**Brain lipid profiles over time in Plp1-iCKO-Myrf mice with and without Cre, on control or Sob-AM2 chow**

In this mouse model, tamoxifen activates Cre in mature oligodendrocytes (driven by the Plp1 promoter) and deletes Myrf, a transcription factor they need to maintain myelin. The result is a phase of demyelination followed by remyelination by newly formed oligodendrocytes. Cre-negative littermates given tamoxifen keep Myrf and serve as controls. Some Cre-positive mice instead received chow with Sob-AM2, a brain-targeted prodrug of the thyroid hormone receptor agonist sobetirome meant to promote remyelination; whole-brain lipids were measured by direct-infusion tandem mass spectrometry.

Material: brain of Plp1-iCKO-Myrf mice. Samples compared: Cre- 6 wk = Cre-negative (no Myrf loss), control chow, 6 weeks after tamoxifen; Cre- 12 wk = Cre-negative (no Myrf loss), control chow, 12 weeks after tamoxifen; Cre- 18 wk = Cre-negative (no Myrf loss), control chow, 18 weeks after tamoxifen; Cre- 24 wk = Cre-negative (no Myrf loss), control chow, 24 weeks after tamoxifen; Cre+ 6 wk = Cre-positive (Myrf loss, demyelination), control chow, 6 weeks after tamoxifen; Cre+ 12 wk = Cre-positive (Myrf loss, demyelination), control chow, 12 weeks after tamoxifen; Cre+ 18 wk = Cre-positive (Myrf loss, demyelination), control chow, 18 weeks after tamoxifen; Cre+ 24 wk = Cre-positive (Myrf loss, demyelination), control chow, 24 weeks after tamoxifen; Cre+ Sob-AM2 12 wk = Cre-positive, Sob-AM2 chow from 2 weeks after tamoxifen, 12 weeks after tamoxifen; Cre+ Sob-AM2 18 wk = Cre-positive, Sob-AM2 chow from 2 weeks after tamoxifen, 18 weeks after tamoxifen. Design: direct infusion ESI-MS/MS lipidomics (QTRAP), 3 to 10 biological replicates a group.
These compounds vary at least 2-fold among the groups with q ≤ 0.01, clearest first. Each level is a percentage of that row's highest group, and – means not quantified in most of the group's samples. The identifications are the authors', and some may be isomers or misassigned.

Molecule	Cre- 6 wk	Cre- 12 wk	Cre- 18 wk	Cre- 24 wk	Cre+ 6 wk	Cre+ 12 wk	Cre+ 18 wk	Cre+ 24 wk	Cre+ Sob-AM2 12 wk	Cre+ Sob-AM2 18 wk
PS 32:1	9	5	8	7	100	49	7	5	53	12
PS O-38:4	3	15	15	12	100	59	17	15	57	18
PE O-38:3	59	76	78	100	24	15	18	31	15	19
PE O-38:2	58	89	85	100	30	19	24	38	18	26
PE 38:2	66	87	77	100	25	29	29	52	31	37
PE O-36:3	61	84	83	100	37	28	30	52	28	36
PI 36:1	73	95	94	100	26	37	54	80	30	46
PA 38:2	79	99	100	69	18	21	29	16	23	27
PS 38:1	77	100	99	91	56	32	28	35	33	35
PS 36:4	23	37	30	41	100	55	31	35	63	42
PI 38:1	63	82	78	100	13	15	30	50	9	13
PE 36:1	67	91	82	100	34	47	59	83	55	67
PE O-36:2	66	100	89	100	44	35	38	57	35	42
PA 36:2	72	100	96	64	28	32	41	23	39	49
PS O-36:2	40	50	37	10	100	74	29	18	53	15
PA 34:1	79	100	98	65	41	44	46	27	56	57
PC 44:5	31	92	100	19	36	62	85	22	78	96
PS O-40:4	24	29	35	6	100	53	36	28	57	24
PS 40:2	87	100	89	92	58	37	44	59	37	53
PE 38:1	66	83	77	100	44	45	45	66	48	50
PA 38:4	79	88	100	54	54	64	67	27	75	71
PE 40:2	73	91	78	100	28	33	28	42	34	37
PE O-36:1	65	100	90	97	42	44	39	57	46	46
PS O-36:1	41	63	47	49	100	70	33	27	72	36
PI 36:2	69	79	72	100	37	36	43	65	33	44
PE O-38:1	86	100	98	100	40	39	32	48	37	35
PC O-36:3	62	72	69	100	59	38	41	72	29	38
PS 38:4	45	54	54	60	100	62	48	55	63	55
PE O-34:2	83	98	82	100	60	47	42	53	55	48
PS 38:2	73	100	92	92	76	46	43	54	44	49
PS 34:1	48	58	51	50	100	66	47	49	73	58
PE 38:3	90	100	73	26	67	97	76	80	17	18
PC 40:2	80	98	100	100	53	45	49	63	43	52
PC O-38:2	58	81	83	100	56	48	41	51	32	35
PC 34:3	19	22	17	100	50	55	50	99	49	54
PE O-40:3	45	84	83	100	37	34	45	40	19	30
SM 18:1;O2/24:1	79	100	93	94	81	52	47	69	47	42
PE O-40:2	98	100	92	89	54	43	33	53	43	43
PE 40:5	34	17	28	100	15	10	7	18	24	47
PC O-36:4	52	46	45	70	100	89	60	66	87	67
PC O-34:2	60	79	71	90	100	64	46	52	55	47
PS 34:2	37	61	45	55	100	62	45	51	69	50
PC O-38:3	74	100	83	94	69	49	43	50	18	21
PS 38:5	46	58	55	67	100	68	54	64	73	69
PI 38:3	75	97	100	47	87	94	58	64	47	13
PC O-36:2	55	87	76	100	76	62	49	58	49	43
PA 36:3	78	100	84	12	45	48	38	16	53	38
PI 34:2	29	42	54	100	10	12	17	63	11	33
PA 36:4	71	99	100	63	57	57	57	33	75	64
PC 38:2	81	100	97	98	25	51	55	64	37	42
PS O-34:1	45	38	18	38	100	50	22	20	58	22
PC 42:2	93	96	100	82	51	48	57	67	42	51
SM 18:1;O2/24:0	59	86	69	84	100	79	45	50	40	27
PI 38:2	76	91	87	100	41	48	53	93	47	58
PS O-38:1	68	100	88	97	71	47	46	57	49	49
PC O-40:2	75	93	70	100	68	47	49	52	36	56
PC 36:5	60	67	59	68	91	100	70	78	56	49
PA 32:1	47	100	71	58	85	73	52	14	64	47
PA 38:5	72	98	100	52	43	55	55	25	62	79
PS 40:3	74	100	95	51	100	52	52	74	30	20
PI 40:2	55	59	63	100	29	15	29	47	34	35
PA 38:6	62	92	91	52	86	100	77	35	74	78
PC 38:1	66	81	80	100	50	55	49	65	53	57
PE 42:5	63	67	77	100	53	48	59	73	53	66
PC 42:9	62	93	97	100	65	53	55	82	49	51
PI 36:5	67	57	59	59	94	100	70	84	46	49
PC O-32:2	48	26	42	47	100	81	37	46	70	42
PS O-40:5	58	18	26	77	100	50	45	48	41	54
PA 32:0	81	95	100	68	76	76	68	41	81	69
PS O-40:2	88	81	81	80	100	39	42	27	38	47
PE 44:12	49	70	60	82	63	73	58	100	58	58
PA 40:6	62	39	37	36	100	56	48	43	53	49
PI 40:7	64	85	77	84	68	60	63	100	50	60
PC 44:12	50	76	70	78	68	80	72	100	66	62
PI 40:5	55	64	83	100	58	47	46	91	50	53
PC 42:3	81	99	100	32	83	78	67	36	58	69
PC O-34:3	36	36	65	58	100	62	48	64	50	51
PC 34:4	44	72	53	78	82	100	54	91	75	62
PI 40:8	50	63	55	100	50	61	53	85	53	67

Ether-linked (plasmalogen) PE species such as PE O-38:3, PE O-38:2 and PE O-36:3, which are enriched in myelin, are highest in Cre-negative brains at every timepoint and lowest in Cre-positive brains at 12–18 weeks, recovering partly by 24 weeks. A few phosphatidylserines, including PS 32:1 and PS O-38:4, instead peak in Cre-positive brains at 6 weeks and remain at about half that level at 12 weeks, with or without Sob-AM2. Several PA species and PC 44:5 are low at 24 weeks in both genotypes, so some time trends may reflect cohort or processing rather than myelin status; whole brain also dilutes white-matter changes.